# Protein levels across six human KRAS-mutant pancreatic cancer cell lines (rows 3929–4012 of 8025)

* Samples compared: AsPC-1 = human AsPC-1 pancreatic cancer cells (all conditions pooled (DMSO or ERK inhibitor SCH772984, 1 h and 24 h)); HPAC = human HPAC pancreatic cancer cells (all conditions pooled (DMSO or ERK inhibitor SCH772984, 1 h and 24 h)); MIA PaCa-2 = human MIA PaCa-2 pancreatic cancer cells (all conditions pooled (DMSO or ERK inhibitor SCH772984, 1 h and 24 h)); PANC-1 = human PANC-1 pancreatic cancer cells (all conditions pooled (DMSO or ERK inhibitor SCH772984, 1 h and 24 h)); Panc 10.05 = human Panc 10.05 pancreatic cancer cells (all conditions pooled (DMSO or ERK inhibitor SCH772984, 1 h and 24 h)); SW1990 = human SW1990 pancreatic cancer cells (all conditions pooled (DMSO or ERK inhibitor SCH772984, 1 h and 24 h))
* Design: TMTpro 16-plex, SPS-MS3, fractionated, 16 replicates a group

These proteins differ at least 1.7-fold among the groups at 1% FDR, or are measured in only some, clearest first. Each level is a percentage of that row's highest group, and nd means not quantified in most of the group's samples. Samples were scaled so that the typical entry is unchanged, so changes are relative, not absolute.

| symbol | protein name | AsPC-1 | HPAC | MIA PaCa-2 | PANC-1 | Panc 10.05 | SW1990 |
| --- | --- | --- | --- | --- | --- | --- | --- |
| KHDC4 | KH homology domain-containing protein 4 | 18 | 52 | 100 | 31 | 17 | 18 |
| NGLY1 | Peptide-N(4)-(N-acetyl-beta-glucosaminyl)asparagine amidase | 49 | 17 | 100 | 51 | nd | 65 |
| ACSL4 | Long-chain-fatty-acid--CoA ligase 4 | 44 | 27 | 30 | 64 | 100 | 17 |
| UGDH | UDP-glucose 6-dehydrogenase | 51 | 56 | 17 | 100 | 22 | 35 |
| STAT5B | Signal transducer and activator of transcription 5B | 17 | 29 | 28 | 100 | 28 | 34 |
| COMMD5 | COMM domain-containing protein 5 | 17 | 19 | 64 | 100 | 65 | 20 |
| FAHD1 | Oxaloacetate tautomerase FAHD1, mitochondrial | 100 | 71 | 47 | 17 | 20 | 20 |
| HIP1R | Huntingtin-interacting protein 1-related protein | 74 | 92 | 17 | 57 | 100 | 18 |
| TMED3 | Transmembrane emp24 domain-containing protein 3 | 20 | 100 | 17 | 26 | 45 | 52 |
| SLC25A13 | Electrogenic aspartate/glutamate antiporter SLC25A13, mitochondrial | 100 | 35 | 17 | 50 | 41 | 31 |
| SLC35A3 | UDP-N-acetylglucosamine transporter | 72 | 100 | nd | nd | 17 | nd |
| MAP2K5 | Dual specificity mitogen-activated protein kinase kinase 5 | 17 | 100 | nd | nd | 72 | nd |
| PTPN6 | Tyrosine-protein phosphatase non-receptor type 6 | 53 | 100 | nd | 17 | 56 | 37 |
| DDHD2 | Triacylglycerol hydrolase DDHD2 | 23 | 55 | 100 | 49 | 17 | 32 |
| MTPAP | Poly(A) RNA polymerase, mitochondrial | 100 | 34 | 52 | 50 | 17 | 22 |
| BCLAF3 | BCLAF1 and THRAP3 family member 3 | nd | nd | 57 | nd | 100 | 17 |
| CHKA | Choline kinase alpha | 17 | 100 | 17 | 47 | 71 | 23 |
| POLR2E | DNA-directed RNA polymerases I, II, and III subunit RPABC1 | 71 | 17 | 100 | 67 | 33 | 98 |
| NDUFAB1 | Acyl carrier protein, mitochondrial | 38 | 77 | 100 | 59 | 56 | 17 |
| SMARCA1 | SWI/SNF-related matrix-associated actin-dependent regulator of chromatin subfamily A member 1 | nd | 42 | 75 | 100 | nd | 17 |
| BNIP2 | BCL2/adenovirus E1B 19 kDa protein-interacting protein 2 | 24 | 41 | 58 | 100 | nd | 17 |
| PIK3R2 | Phosphatidylinositol 3-kinase regulatory subunit beta | 17 | 23 | 100 | 31 | 19 | 82 |
| CCNY | Cyclin-Y | 63 | nd | 40 | 41 | 17 | 100 |
| USP22 | Ubiquitin carboxyl-terminal hydrolase 22 | 24 | 29 | 100 | 96 | 62 | 17 |
| DPH2 | 2-(3-amino-3-carboxypropyl)histidine synthase subunit 2 | 18 | 26 | 100 | 96 | nd | 17 |
| CMC2 | COX assembly mitochondrial protein 2 homolog | 100 | 28 | 80 | 56 | 23 | 17 |
| HERC6 | Probable E3 ubiquitin-protein ligase HERC6 | 22 | 8 | nd | nd | 31 | 100 |
| TMEM39A | Transmembrane protein 39A | nd | 100 | nd | nd | 37 | 17 |
| KIF21A | Kinesin-like protein KIF21A | 100 | 86 | 17 | 54 | 85 | 52 |
| LRRC40 | Leucine-rich repeat-containing protein 40 | 35 | 43 | 74 | 100 | 17 | 55 |
| NKAPD1 | Uncharacterized protein NKAPD1 | nd | 66 | 72 | 100 | nd | 17 |
| TUBAL3 | Tubulin alpha chain-like 3 | 66 | 36 | 23 | 17 | 91 | 100 |
| DUS3L | tRNA-dihydrouridine(47) synthase [NAD(P)(+)]-like | 27 | 27 | 100 | 17 | 89 | 59 |
| RRAGC | Ras-related GTP-binding protein C | 38 | 40 | 60 | 100 | 17 | 22 |
| SPG21 | Maspardin | 36 | 23 | 30 | 100 | 42 | 17 |
| POLR2H | DNA-directed RNA polymerases I, II, and III subunit RPABC3 | 26 | 17 | 93 | 46 | 22 | 100 |
| FCHSD1 | F-BAR and double SH3 domains protein 1 | 100 | 17 | 89 | 40 | 42 | 42 |
| ITGA5 | Integrin alpha-5 | nd | 34 | 17 | 24 | nd | 100 |
| PTPN12 | Tyrosine-protein phosphatase non-receptor type 12 | 31 | 32 | 26 | 100 | 17 | 34 |
| METTL14 | N(6)-adenosine-methyltransferase non-catalytic subunit METTL14 | 73 | 69 | 60 | 68 | 17 | 100 |
| AKAP11 | A-kinase anchor protein 11 | 67 | 17 | 85 | 100 | nd | 97 |
| ACTN1 | Alpha-actinin-1 | 17 | 21 | 19 | 31 | 44 | 100 |
| ACOT11 | Acyl-coenzyme A thioesterase 11 | 18 | 100 | nd | 21 | 38 | 17 |
| TCF25 | Ribosome quality control complex subunit TCF25 | 56 | 17 | 100 | 17 | 36 | 80 |
| CCNA2 | Cyclin-A2 | 16 | 34 | 27 | 35 | 100 | 22 |
| UBE2L3 | Ubiquitin-conjugating enzyme E2 L3 | 67 | 100 | 68 | 17 | 48 | 68 |
| IDO1 | Indoleamine 2,3-dioxygenase 1 | nd | 100 | nd | nd | nd | 6 |
| FXR1 | RNA-binding protein FXR1 | 17 | 40 | 25 | 74 | 47 | 100 |
| TFRC | Transferrin receptor protein 1 | 20 | 40 | 23 | 100 | 17 | 25 |
| NHEJ1 | Non-homologous end-joining factor 1 | 92 | 38 | 67 | 43 | 17 | 100 |
| TXNDC17 | Thioredoxin domain-containing protein 17 | 100 | 58 | 24 | 31 | 68 | 17 |
| FAM222B | Protein FAM222B | 12 | nd | nd | 100 | nd | nd |
| TFDP1 | Transcription factor Dp-1 | 75 | 29 | 100 | 17 | 75 | 83 |
| TSC22D2 | TSC22 domain family protein 2 | 29 | 17 | 20 | 100 | 25 | 57 |
| ATP6V1G1 | V-type proton ATPase subunit G 1 | 25 | 100 | 18 | 63 | 17 | 25 |
| SYDE1 | Rho GTPase-activating protein SYDE1 | nd | nd | 100 | 28 | nd | 16 |
| STEAP3 | Metalloreductase STEAP3 | 45 | 100 | 84 | 83 | 17 | 91 |
| TBCC | Tubulin-specific chaperone C | 17 | 21 | 100 | 43 | 72 | 22 |
| UBAC1 | Ubiquitin-associated domain-containing protein 1 | 100 | 27 | 56 | 17 | 40 | 28 |
| UQCC2 | Ubiquinol-cytochrome c reductase complex assembly factor 2 | 100 | 63 | 73 | 56 | 19 | 17 |
| TRAPPC8 | Trafficking protein particle complex subunit 8 | 91 | 90 | 74 | 100 | 56 | 17 |
| BAZ2B | Bromodomain adjacent to zinc finger domain protein 2B | nd | 100 | 18 | 23 | 100 | 17 |
| FTSJ1 | tRNA (cytidine(32)/guanosine(34)-2'-O)-methyltransferase | 17 | 21 | 52 | 41 | 47 | 100 |
| NOP14 | Nucleolar protein 14 | 17 | 42 | 100 | 61 | 18 | 32 |
| PTGR1 | Prostaglandin reductase 1 | 19 | 100 | 50 | 24 | 27 | 17 |
| RPL34 | Large ribosomal subunit protein eL34 | 18 | 17 | 48 | 27 | 100 | 40 |
| MSMO1 | Methylsterol monooxygenase 1 | 54 | 82 | 13 | 40 | 100 | 18 |
| IL1RN | Interleukin-1 receptor antagonist protein | nd | 33 | nd | nd | 16 | 100 |
| ZNF143 | Zinc finger protein 143 | 38 | 60 | 100 | 39 | 49 | 17 |
| RPP14 | Ribonuclease P protein subunit p14 | 27 | 36 | 68 | 87 | 100 | 17 |
| SRSF8 | Serine/arginine-rich splicing factor 8 | 100 | 17 | nd | 63 | nd | 44 |
| LAP3 | Cytosol aminopeptidase | 17 | 34 | 30 | 31 | 100 | 80 |
| PDXK | Pyridoxal kinase | 99 | 100 | 19 | 29 | 17 | 59 |
| CDK2 | Cyclin-dependent kinase 2 | 22 | 46 | 17 | 41 | 100 | 59 |
| RHOC | Rho-related GTP-binding protein RhoC | 73 | 100 | 88 | 25 | 60 | 17 |
| SLX9 | Ribosome biogenesis protein SLX9 homolog | 87 | 84 | 100 | 73 | 17 | 43 |
| HDAC7 | Histone deacetylase 7 | 54 | 38 | 17 | 50 | 89 | 100 |
| GMEB2 | Glucocorticoid modulatory element-binding protein 2 | 100 | 17 | 29 | 66 | 45 | 33 |
| AP3S1 | AP-3 complex subunit sigma-1 | 35 | 21 | 17 | 24 | 27 | 100 |
| TADA1 | Transcriptional adapter 1 | 44 | 17 | 100 | 93 | 35 | 32 |
| PMM2 | Phosphomannomutase 2 | 100 | 41 | 17 | 50 | 31 | 58 |
| MACF1 | Microtubule-actin cross-linking factor 1, isoforms 1/2/3/4/5 | 17 | 59 | 28 | 100 | 29 | 36 |
| AGTRAP | Type-1 angiotensin II receptor-associated protein | 17 | 82 | 100 | 77 | 77 | 21 |
| DEGS1 | Sphingolipid delta(4)-desaturase DES1 | 30 | 46 | 96 | 100 | nd | 17 |